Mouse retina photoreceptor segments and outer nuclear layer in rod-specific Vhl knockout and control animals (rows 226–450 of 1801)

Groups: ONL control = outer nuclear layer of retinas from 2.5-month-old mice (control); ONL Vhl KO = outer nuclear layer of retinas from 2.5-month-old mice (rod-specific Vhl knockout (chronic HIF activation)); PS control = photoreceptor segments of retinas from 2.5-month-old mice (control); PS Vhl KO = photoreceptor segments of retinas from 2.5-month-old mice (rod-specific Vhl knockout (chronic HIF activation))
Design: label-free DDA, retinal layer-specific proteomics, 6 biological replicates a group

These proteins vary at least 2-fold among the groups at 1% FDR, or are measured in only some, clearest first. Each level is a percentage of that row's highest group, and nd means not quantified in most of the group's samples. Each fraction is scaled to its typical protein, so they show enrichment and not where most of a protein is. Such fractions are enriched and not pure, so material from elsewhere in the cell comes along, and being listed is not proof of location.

| gene | accession | description | ONL control | ONL Vhl KO | PS control | PS Vhl KO |
| --- | --- | --- | --- | --- | --- | --- |
| Uhrf2 | Q7TMI3 | E3 ubiquitin-protein ligase UHRF2 | 80 | 100 | 5 | 9 |
| Cstf3 | Q99LI7 | Cleavage stimulation factor subunit 3 | 93 | 100 | 7 | 6 |
| Ppp1r8 | Q8R3G1 | Nuclear inhibitor of protein phosphatase 1 | 96 | 100 | 6 | 4 |
| Whrn | Q80VW5 | Whirlin | 6 | 5 | 100 | 85 |
| Hadhb | Q99JY0 | Trifunctional enzyme subunit beta, mitochondrial | 11 | 11 | 84 | 100 |
| Hmgn1 | P18608 | Non-histone chromosomal protein HMG-14 | 93 | 100 | 5 | 7 |
| Mpp2 | Q9WV34 | MAGUK p55 subfamily member 2 | 100 | 86 | 10 | 12 |
| Vrk1 | Q80X41 | Serine/threonine-protein kinase VRK1 | 100 | 86 | 6 | 4 |
| Kdm3b | Q6ZPY7 | Lysine-specific demethylase 3B | 100 | 94 | 7 | 6 |
| Abcb7 | Q61102 | Iron-sulfur clusters transporter ABCB7, mitochondrial | 13 | 11 | 100 | 95 |
| Top1 | Q04750 | DNA topoisomerase 1 | 99 | 100 | 8 | 10 |
| Znf22 | Q9ERU3 | Zinc finger protein 22 | 87 | 100 | 4 | 2 |
| Glyr1 | Q922P9 | Cytokine-like nuclear factor N-PAC | 100 | 96 | 10 | 7 |
| Khdrbs3 | Q9R226 | KH domain-containing, RNA-binding, signal transduction-associated protein 3 | 100 | 90 | 17 | 5 |
| Supt5h | O55201 | Transcription elongation factor SPT5 | 100 | 91 | 11 | 11 |
| Matr3 | Q8K310 | Matrin-3 | 100 | 96 | 9 | 8 |
| Nono | Q99K48 | Non-POU domain-containing octamer-binding protein | 89 | 100 | 8 | 9 |
| Hdgfl3 | Q9JMG7 | Hepatoma-derived growth factor-related protein 3 | 100 | 82 | 8 | 7 |
| Wdr5 | P61965 | WD repeat-containing protein 5 | 100 | 92 | 8 | 8 |
| Yy1 | Q00899 | Transcriptional repressor protein YY1 | 82 | 100 | 7 | 8 |
| Prkrip1 | Q9CWV6 | PRKR-interacting protein 1 | 100 | 99 | 10 | 7 |
| Vrk3 | Q8K3G5 | Serine/threonine-protein kinase VRK3 | 100 | 84 | 6 | 6 |
| Sfxn3 | Q91V61 | Sideroflexin-3 | 21 | 17 | 100 | 80 |
| Ssrp1 | Q08943 | FACT complex subunit SSRP1 | 100 | 89 | 9 | 8 |
| Crocc | Q8CJ40 | Rootletin | 12 | 14 | 100 | 83 |
| Ash2l | Q91X20 | Set1/Ash2 histone methyltransferase complex subunit ASH2 | 100 | 98 | nd | 8 |
| Raly | Q64012 | RNA-binding protein Raly | 93 | 100 | 8 | 9 |
| Ddx42 | Q810A7 | ATP-dependent RNA helicase DDX42 | 100 | 96 | 6 | 5 |
| Htatsf1 | Q8BGC0 | 17S U2 SnRNP complex component HTATSF1 | 93 | 100 | 8 | 9 |
| Dpf3 | P58269 | Zinc finger protein DPF3 | 100 | 78 | 6 | 4 |
| Sdr39u1 | Q5M8N4 | Epimerase family protein SDR39U1 | 15 | 17 | 99 | 100 |
| Mtrex | Q9CZU3 | Exosome RNA helicase MTR4 | 96 | 100 | 13 | 11 |
| Poldip3 | Q8BG81 | Polymerase delta-interacting protein 3 | 91 | 100 | 8 | 5 |
| Ppp4r2 | Q0VGB7 | Serine/threonine-protein phosphatase 4 regulatory subunit 2 | 100 | 86 | 3 | 7 |
| Uqcrfs1 | Q9CR68 | Cytochrome b-c1 complex subunit Rieske, mitochondrial | 16 | 15 | 100 | 99 |
| Ncbp1 | Q3UYV9 | Nuclear cap-binding protein subunit 1 | 100 | 96 | 14 | 9 |
| Thumpd1 | Q99J36 | THUMP domain-containing protein 1 | 83 | 100 | 12 | 12 |
| Sf3b6 | P59708 | Splicing factor 3B subunit 6 | 92 | 100 | 7 | 9 |
| Guca1a | P43081 | Guanylyl cyclase-activating protein 1 | 10 | 11 | 92 | 100 |
| Rrp8 | Q9DB85 | Ribosomal RNA-processing protein 8 | 100 | 96 | 10 | 7 |
| Rad21 | Q61550 | Double-strand-break repair protein rad21 homolog | 100 | 95 | 8 | 5 |
| Abca8b | Q8K440 | ABC-type organic anion transporter ABCA8B | 100 | 80 | 6 | 13 |
| Gabpa | Q00422 | GA-binding protein alpha chain | 100 | 97 | 7 | 8 |
| Kcnb1 | Q03717 | Potassium voltage-gated channel subfamily B member 1 | 15 | 15 | 100 | 92 |
| Mecp2 | Q9Z2D6 | Methyl-CpG-binding protein 2 | 100 | 94 | 9 | 10 |
| Pmpca | Q9DC61 | Mitochondrial-processing peptidase subunit alpha | 18 | 14 | 96 | 100 |
| Cox7b | P56393 | Cytochrome c oxidase subunit 7B, mitochondrial | 12 | 12 | 100 | 92 |
| Rbm25 | B2RY56 | RNA-binding protein 25 | 87 | 100 | 7 | 9 |
| Macroh2a1 | Q9QZQ8 | Core histone macro-H2A.1 | 100 | 92 | 10 | 8 |
| H2ac21 | Q64522 | Histone H2A type 2-B | 17 | 100 | 3 | 3 |
| Ppp4r3a | Q6P2K6 | Serine/threonine-protein phosphatase 4 regulatory subunit 3A | 100 | 100 | 7 | 7 |
| Ctr9 | Q62018 | RNA polymerase-associated protein CTR9 homolog | 100 | 91 | 4 | 6 |
| Terf2ip | Q91VL8 | Telomeric repeat-binding factor 2-interacting protein 1 | 99 | 100 | 5 | 6 |
| Fam32a | Q9CR80 | Protein FAM32A | 68 | 100 | 7 | 4 |
| Sf3a3 | Q9D554 | Splicing factor 3A subunit 3 | 90 | 100 | 11 | 9 |
| Srsf4 | Q8VE97 | Serine/arginine-rich splicing factor 4 | 96 | 100 | 9 | 9 |
| Wdr89 | Q9D0R9 | WD repeat-containing protein 89 | 88 | 100 | 7 | 12 |
| Cenpv | Q9CXS4 | Centromere protein V | 84 | 100 | 6 | 6 |
| Ndufaf1 | Q9CWX2 | Complex I intermediate-associated protein 30, mitochondrial | 11 | nd | 97 | 100 |
| Ssb | P32067 | Lupus La protein homolog | 100 | 91 | 14 | 12 |
| Cmas | Q99KK2 | N-acylneuraminate cytidylyltransferase | 100 | 94 | 6 | 8 |
| Ppp3cb | P48453 | Serine/threonine-protein phosphatase 2B catalytic subunit beta isoform | 12 | 7 | 100 | 93 |
| Srsf6 | Q3TWW8 | Serine/arginine-rich splicing factor 6 | 83 | 100 | 8 | 10 |
| Impg2 | Q80XH2 | Interphotoreceptor matrix proteoglycan 2 | 11 | 10 | 93 | 100 |
| Sf1 | Q64213 | Splicing factor 1 | 73 | 100 | nd | 7 |
| Phb2 | O35129 | Prohibitin-2 | 9 | 11 | 100 | 74 |
| Hibch | Q8QZS1 | 3-hydroxyisobutyryl-CoA hydrolase, mitochondrial | 20 | 13 | 100 | 74 |
| Ndufv2 | Q9D6J6 | NADH dehydrogenase [ubiquinone] flavoprotein 2, mitochondrial | 7 | 9 | 100 | 71 |
| Seh1l | Q8R2U0 | Nucleoporin SEH1 | 100 | 67 | 13 | 3 |
| Gfm1 | Q8K0D5 | Elongation factor G, mitochondrial | 19 | 12 | 100 | 89 |
| Hibadh | Q99L13 | 3-hydroxyisobutyrate dehydrogenase, mitochondrial | 22 | 15 | 100 | 79 |
| Lyar | Q08288 | Cell growth-regulating nucleolar protein | 92 | 100 | 9 | 12 |
| Bclaf1 | Q8K019 | Bcl-2-associated transcription factor 1 | 99 | 100 | 9 | 7 |
| Nipsnap3b | Q9CQE1 | Protein NipSnap homolog 3B | 19 | 12 | 100 | 90 |
| Sucla2 | Q9Z2I9 | Succinate--CoA ligase [ADP-forming] subunit beta, mitochondrial | 21 | 15 | 100 | 91 |
| Ube2h | P62257 | Ubiquitin-conjugating enzyme E2 H | 14 | 12 | 93 | 100 |
| Pgam5 | Q8BX10 | Serine/threonine-protein phosphatase PGAM5, mitochondrial | 10 | 11 | 100 | 95 |
| Ndufv1 | Q91YT0 | NADH dehydrogenase [ubiquinone] flavoprotein 1, mitochondrial | 23 | 15 | 100 | 88 |
| Supt4h1a | P63271 | Transcription elongation factor SPT4-A | 94 | 100 | 3 | 8 |
| Pars2 | Q8CFI5 | Probable proline--tRNA ligase, mitochondrial | 8 | 8 | 100 | 77 |
| Sarnp | Q9D1J3 | SAP domain-containing ribonucleoprotein | 74 | 100 | 7 | 7 |
| Mdm1 | Q9D067 | Nuclear protein MDM1 | 16 | 21 | 100 | 97 |
| H1-5 | P43276 | Histone H1.5 | 82 | 100 | 6 | 6 |
| Snrpa | Q62189 | U1 small nuclear ribonucleoprotein A | 39 | 100 | 5 | 3 |
| Yju2 | Q9D6J3 | Splicing factor YJU2 | 92 | 100 | 10 | 8 |
| Safb | D3YXK2 | Scaffold attachment factor B1 | 99 | 100 | 10 | 12 |
| Tmem11 | Q8BK08 | Transmembrane protein 11, mitochondrial | 7 | nd | 100 | 69 |
| Ppil4 | Q9CXG3 | Peptidyl-prolyl cis-trans isomerase-like 4 | 100 | 100 | 11 | 10 |
| Slc6a20a | Q8VDB9 | Sodium- and chloride-dependent transporter XTRP3A | 5 | 8 | 92 | 100 |
| Sap18 | O55128 | Histone deacetylase complex subunit SAP18 | 83 | 100 | 8 | 11 |
| Abat | P61922 | 4-aminobutyrate aminotransferase, mitochondrial | 100 | 77 | 7 | 5 |
| Dhodh | O35435 | Dihydroorotate dehydrogenase (quinone), mitochondrial | nd | 4 | 91 | 100 |
| Polr2g | P62488 | DNA-directed RNA polymerase II subunit RPB7 | 100 | 87 | 5 | nd |
| Ncl | P09405 | Nucleolin | 100 | 96 | 10 | 9 |
| Dld | O08749 | Dihydrolipoyl dehydrogenase, mitochondrial | 19 | 17 | 100 | 99 |
| Mfge8 | P21956 | Lactadherin | 12 | 15 | 51 | 100 |
| Eci1 | P42125 | Enoyl-CoA delta isomerase 1, mitochondrial | 6 | 10 | 100 | 74 |
| Phf2 | Q9WTU0 | Lysine-specific demethylase PHF2 | 100 | 89 | 7 | 3 |
| Agpat5 | Q9D1E8 | 1-acyl-sn-glycerol-3-phosphate acyltransferase epsilon | 9 | 11 | 94 | 100 |
| Sepsecs | Q6P6M7 | O-phosphoseryl-tRNA(Sec) selenium transferase | 11 | 11 | 100 | 84 |
| Acat1 | Q8QZT1 | Acetyl-CoA acetyltransferase, mitochondrial | 18 | 16 | 94 | 100 |
| Snrpd1 | P62315 | Small nuclear ribonucleoprotein Sm D1 | 75 | 100 | 9 | 8 |
| Exosc5 | Q9CRA8 | Exosome complex component RRP46 | 100 | 82 | 6 | 7 |
| Idh3g | P70404 | Isocitrate dehydrogenase [NAD] subunit gamma 1, mitochondrial | 17 | 14 | 100 | 69 |
| Snrnp70 | Q62376 | U1 small nuclear ribonucleoprotein 70 kDa | 100 | 97 | 13 | 12 |
| Ccdc12 | Q8R344 | Coiled-coil domain-containing protein 12 | 100 | 95 | 11 | 8 |
| Ndufa13 | Q9ERS2 | NADH dehydrogenase [ubiquinone] 1 alpha subcomplex subunit 13 | 7 | 9 | 100 | 60 |
| Zranb2 | Q9R020 | Zinc finger Ran-binding domain-containing protein 2 | 100 | 97 | 12 | 9 |
| Cox5a | P12787 | Cytochrome c oxidase subunit 5A, mitochondrial | 7 | 10 | 100 | 73 |
| Hmgn2 | P09602 | Non-histone chromosomal protein HMG-17 | 100 | 91 | 6 | 10 |
| Ccar2 | Q8VDP4 | Cell cycle and apoptosis regulator protein 2 | 95 | 100 | 7 | 7 |
| Slc1a3 | P56564 | Excitatory amino acid transporter 1 | 100 | 81 | 14 | 10 |
| Ndufa2 | Q9CQ75 | NADH dehydrogenase [ubiquinone] 1 alpha subcomplex subunit 2 | 3 | 4 | 100 | 67 |
| U2af1 | Q9D883 | Splicing factor U2AF 35 kDa subunit | 100 | 94 | 11 | 8 |
| Bbs2 | Q9CWF6 | BBSome complex member BBS2 | 15 | 16 | 86 | 100 |
| Tmem160 | Q9D938 | Transmembrane protein 160 | 9 | 10 | 92 | 100 |
| Sf3b1 | Q99NB9 | Splicing factor 3B subunit 1 | 100 | 92 | 13 | 12 |
| Tmem201 | A2A8U2 | Transmembrane protein 201 | 81 | 100 | 6 | 8 |
| H2az2 | Q3THW5 | Histone H2A.V | 62 | 100 | 9 | 8 |
| Acsl3 | Q9CZW4 | Fatty acid CoA ligase Acsl3 | 99 | 100 | 10 | 13 |
| Acadvl | P50544 | Very long-chain specific acyl-CoA dehydrogenase, mitochondrial | 21 | 17 | 100 | 94 |
| Cdkn2aip | Q8BI72 | CDKN2A-interacting protein | 94 | 100 | 11 | 16 |
| Strbp | Q91WM1 | Spermatid perinuclear RNA-binding protein | 81 | 100 | 10 | 10 |
| Sod2 | P09671 | Superoxide dismutase [Mn], mitochondrial | 18 | 15 | 100 | 87 |
| Acad9 | Q8JZN5 | Complex I assembly factor ACAD9, mitochondrial | 23 | 16 | 100 | 91 |
| H1-4 | P43274 | Histone H1.4 | 94 | 100 | 9 | 8 |
| Ddx39b | Q9Z1N5 | Spliceosome RNA helicase Ddx39b | 100 | 90 | 16 | 9 |
| Chlsn | Q9CXL3 | Cholesin | 90 | 100 | 6 | 10 |
| Nosip | Q9D6T0 | Nitric oxide synthase-interacting protein | 100 | 96 | 8 | 6 |
| Timm22 | Q9CQ85 | Mitochondrial import inner membrane translocase subunit Tim22 | 13 | 11 | 90 | 100 |
| Bcl7b | Q921K9 | B-cell CLL/lymphoma 7 protein family member B | 77 | 100 | 10 | 15 |
| Arl6 | O88848 | ADP-ribosylation factor-like protein 6 | 16 | 20 | 99 | 100 |
| Dhx9 | O70133 | ATP-dependent RNA helicase A | 99 | 100 | 13 | 12 |
| Dars1 | Q922B2 | Aspartate--tRNA ligase, cytoplasmic | 18 | 20 | 100 | 100 |
| Mtnd1 | P03888 | NADH-ubiquinone oxidoreductase chain 1 | 9 | 6 | 99 | 100 |
| Hspd1 | P63038 | 60 kDa heat shock protein, mitochondrial | 20 | 17 | 100 | 92 |
| Tmem143 | Q8VD26 | Transmembrane protein 143 | 6 | 5 | 100 | 65 |
| Gls | D3Z7P3 | Glutaminase kidney isoform, mitochondrial | 20 | 16 | 100 | 91 |
| Calb1 | P12658 | Calbindin | 45 | 100 | 7 | 3 |
| Srsf2 | Q62093 | Serine/arginine-rich splicing factor 2 | 96 | 100 | 11 | 12 |
| Rbm14 | Q8C2Q3 | RNA-binding protein 14 | 88 | 100 | 14 | 12 |
| Cep290 | Q6A078 | Centrosomal protein of 290 kDa | 14 | 16 | 86 | 100 |
| Abhd11 | Q8K4F5 | sn-1-specific diacylglycerol lipase ABHD11 | 11 | 10 | 100 | 87 |
| Cmtr1 | Q9DBC3 | Cap-specific mRNA (nucleoside-2'-O-)-methyltransferase 1 | 100 | 98 | 15 | 12 |
| Poc5 | Q9DBS8 | Centrosomal protein POC5 | 18 | 20 | 96 | 100 |
| Cadm1 | Q8R5M8 | Cell adhesion molecule 1 | 96 | 100 | 8 | 12 |
| Phc2 | Q9QWH1 | Polyhomeotic-like protein 2 | 100 | 93 | 11 | 4 |
| Eed | Q921E6 | Polycomb protein EED | 84 | 100 | 5 | nd |
| Drap1 | Q9D6N5 | Dr1-associated corepressor | 87 | 100 | 13 | 7 |
| Sp4 | Q62445 | Transcription factor Sp4 | 66 | 100 | 11 | 10 |
| Hnrnpd | Q60668 | Heterogeneous nuclear ribonucleoprotein D0 | 100 | 95 | 15 | 12 |
| Hnrnpc | Q9Z204 | Heterogeneous nuclear ribonucleoproteins C1/C2 | 100 | 89 | 12 | 10 |
| Cisd1 | Q91WS0 | CDGSH iron-sulfur domain-containing protein 1 | 6 | 14 | 100 | 88 |
| Atp5po | Q9DB20 | ATP synthase peripheral stalk subunit OSCP, mitochondrial | 6 | 12 | 100 | 64 |
| Pygl | Q9ET01 | Glycogen phosphorylase, liver form | 100 | 89 | 16 | 11 |
| Atp5f1e | P56382 | ATP synthase F(1) complex subunit epsilon, mitochondrial | 9 | 9 | 100 | 96 |
| H1-2 | P15864 | Histone H1.2 | 81 | 100 | 9 | 9 |
| Thoc2 | B1AZI6 | THO complex subunit 2 | 100 | 97 | 18 | 15 |
| Coa7 | Q921H9 | Cytochrome c oxidase assembly factor 7 | 16 | 9 | 97 | 100 |
| Phb1 | P67778 | Prohibitin 1 | 9 | 11 | 100 | 84 |
| Got2 | P05202 | Aspartate aminotransferase, mitochondrial | 21 | 18 | 100 | 98 |
| Psip1 | Q99JF8 | PC4 and SFRS1-interacting protein | 100 | 92 | 12 | 12 |
| Ptgr3 | Q8BGC4 | Prostaglandin reductase-3 | 19 | 12 | 100 | 86 |
| Nelfa | Q8BG30 | Negative elongation factor A | 100 | 95 | 15 | 9 |
| Hcfc1 | Q61191 | Host cell factor 1 | 95 | 100 | 13 | 14 |
| Tufm | Q8BFR5 | Elongation factor Tu, mitochondrial | 22 | 19 | 100 | 97 |
| Alyref | O08583 | THO complex subunit 4 | 86 | 100 | 17 | 13 |
| Strn4 | P58404 | Striatin-4 | 17 | 11 | 85 | 100 |
| Dnmt1 | P13864 | DNA (cytosine-5)-methyltransferase 1 | 81 | 100 | 14 | 11 |
| Ndufa8 | Q9DCJ5 | NADH dehydrogenase [ubiquinone] 1 alpha subcomplex subunit 8 | 5 | 8 | 100 | 62 |
| Dffa | O54786 | DNA fragmentation factor subunit alpha | 100 | 99 | 11 | 9 |
| Nucks1 | Q80XU3 | Nuclear ubiquitous casein and cyclin-dependent kinase substrate 1 | 96 | 100 | 9 | 11 |
| Suclg1 | Q9WUM5 | Succinate--CoA ligase [ADP/GDP-forming] subunit alpha, mitochondrial | 20 | 14 | 100 | 93 |
| Lactb | Q9EP89 | Serine beta-lactamase-like protein LACTB, mitochondrial | 11 | 8 | 100 | 97 |
| Mta2 | Q9R190 | Metastasis-associated protein MTA2 | 97 | 100 | 11 | 10 |
| Fam136a | Q9CR98 | Protein FAM136A | 9 | 5 | 100 | 83 |
| C1qbp | O35658 | Complement component 1 Q subcomponent-binding protein, mitochondrial | 25 | 14 | 100 | 80 |
| Trim28 | Q62318 | Transcription intermediary factor 1-beta | 100 | 96 | 13 | 10 |
| C2cd2l | Q80X80 | Phospholipid transfer protein C2CD2L | 94 | 100 | 16 | 16 |
| Dek | Q7TNV0 | Protein DEK | 98 | 100 | 9 | 10 |
| Cc2d2a | Q8CFW7 | Coiled-coil and C2 domain-containing protein 2A | 14 | 17 | 93 | 100 |
| Ewsr1 | Q61545 | RNA-binding protein EWS | 100 | 91 | 10 | 11 |
| Cox5b | P19536 | Cytochrome c oxidase subunit 5B, mitochondrial | 9 | 14 | 100 | 85 |
| Clpx | Q9JHS4 | ATP-dependent clpX-like chaperone, mitochondrial | 16 | 10 | 100 | 100 |
| Rbmx | Q9WV02 | RNA-binding motif protein, X chromosome | 100 | 90 | 11 | 9 |
| Nxf1 | Q99JX7 | Nuclear RNA export factor 1 | 100 | 83 | 15 | 17 |
| Hnrnpa2b1 | O88569 | Heterogeneous nuclear ribonucleoproteins A2/B1 | 100 | 91 | 12 | 11 |
| Dlg1 | Q811D0 | Disks large homolog 1 | 100 | 87 | 10 | 20 |
| Bud31 | Q6PGH1 | Protein BUD31 homolog | 100 | 72 | 10 | 3 |
| Otx2 | P80206 | Homeobox protein OTX2 | 100 | 87 | 14 | 8 |
| Parp1 | P11103 | Poly [ADP-ribose] polymerase 1 | 100 | 99 | 14 | 13 |
| Sf3b3 | Q921M3 | Splicing factor 3B subunit 3 | 100 | 99 | 15 | 13 |
| Mfap1b | C0HKD9 | Microfibrillar-associated protein 1B | 97 | 100 | 8 | 5 |
| Polr2b | Q8CFI7 | DNA-directed RNA polymerase II subunit RPB2 | 100 | 97 | 15 | 15 |
| Hnrnpa3 | Q8BG05 | Heterogeneous nuclear ribonucleoprotein A3 | 100 | 83 | 14 | 11 |
| Sltm | Q8CH25 | SAFB-like transcription modulator | 91 | 100 | 12 | 13 |
| Hsdl2 | Q2TPA8 | Hydroxysteroid dehydrogenase-like protein 2 | 15 | 13 | 100 | 82 |
| Akap8l | Q9R0L7 | A-kinase anchor protein 8-like | 100 | 71 | 9 | 14 |
| Gpalpp1 | Q69ZC8 | GPALPP motifs-containing protein 1 | 100 | 99 | 7 | 17 |
| Rpp30 | O88796 | Ribonuclease P protein subunit p30 | 100 | 91 | 9 | 34 |
| Erh | P84089 | Enhancer of rudimentary homolog | 47 | 100 | 9 | 8 |
| Hnrnpm | Q9D0E1 | Heterogeneous nuclear ribonucleoprotein M | 74 | 100 | 13 | 12 |
| Epb41l2 | O70318 | Band 4.1-like protein 2 | 100 | 94 | 14 | 13 |
| Fus | P56959 | RNA-binding protein FUS | 100 | 100 | 14 | 12 |
| Brd9 | Q3UQU0 | Bromodomain-containing protein 9 | 98 | 100 | 31 | 11 |
| Aimp1 | P31230 | Aminoacyl tRNA synthase complex-interacting multifunctional protein 1 | 18 | 15 | 100 | 98 |
| Luc7l3 | Q5SUF2 | Luc7-like protein 3 | 100 | 92 | 12 | 15 |
| Cnga3 | Q9JJZ8 | Cyclic nucleotide-gated channel alpha-3 | 4 | nd | 100 | 97 |
| Tra2b | P62996 | Transformer-2 protein homolog beta | 100 | 84 | 14 | 10 |
| Clu | Q06890 | Clusterin | 9 | 18 | 64 | 100 |
| Snrpd2 | P62317 | Small nuclear ribonucleoprotein Sm D2 | 40 | 100 | 9 | 6 |
| Hnrnpu | Q8VEK3 | Heterogeneous nuclear ribonucleoprotein U | 99 | 100 | 13 | 13 |
| Srsf5 | O35326 | Serine/arginine-rich splicing factor 5 | 90 | 100 | 9 | 9 |
| Frg1 | P97376 | Protein FRG1 | 100 | 93 | 8 | 10 |
| Set | Q9EQU5 | Protein SET | 89 | 100 | 14 | 13 |
| Hnrnpul2 | Q00PI9 | Heterogeneous nuclear ribonucleoprotein U-like protein 2 | 99 | 100 | 14 | 16 |
| Pcdh15 | Q99PJ1 | Protocadherin-15 | 7 | 6 | 100 | 80 |
| Rprd1b | Q9CSU0 | Regulation of nuclear pre-mRNA domain-containing protein 1B | 41 | 100 | 7 | 5 |
| Idh3a | Q9D6R2 | Isocitrate dehydrogenase [NAD] subunit alpha, mitochondrial | 22 | 20 | 100 | 84 |
| Calb2 | Q08331 | Calretinin | 64 | 100 | 14 | 3 |
| Slc14a1 | Q8VHL0 | Urea transporter 1 | 88 | 100 | 4 | nd |
| Rexo4 | Q6PAQ4 | RNA exonuclease 4 | 83 | 90 | 6 | 100 |
| Fh | P97807 | Fumarate hydratase, mitochondrial | 24 | 19 | 100 | 97 |
| Gtf2e1 | Q9D0D5 | General transcription factor IIE subunit 1 | 98 | 100 | 8 | 8 |
| Ilf3 | Q9Z1X4 | Interleukin enhancer-binding factor 3 | 89 | 100 | 15 | 15 |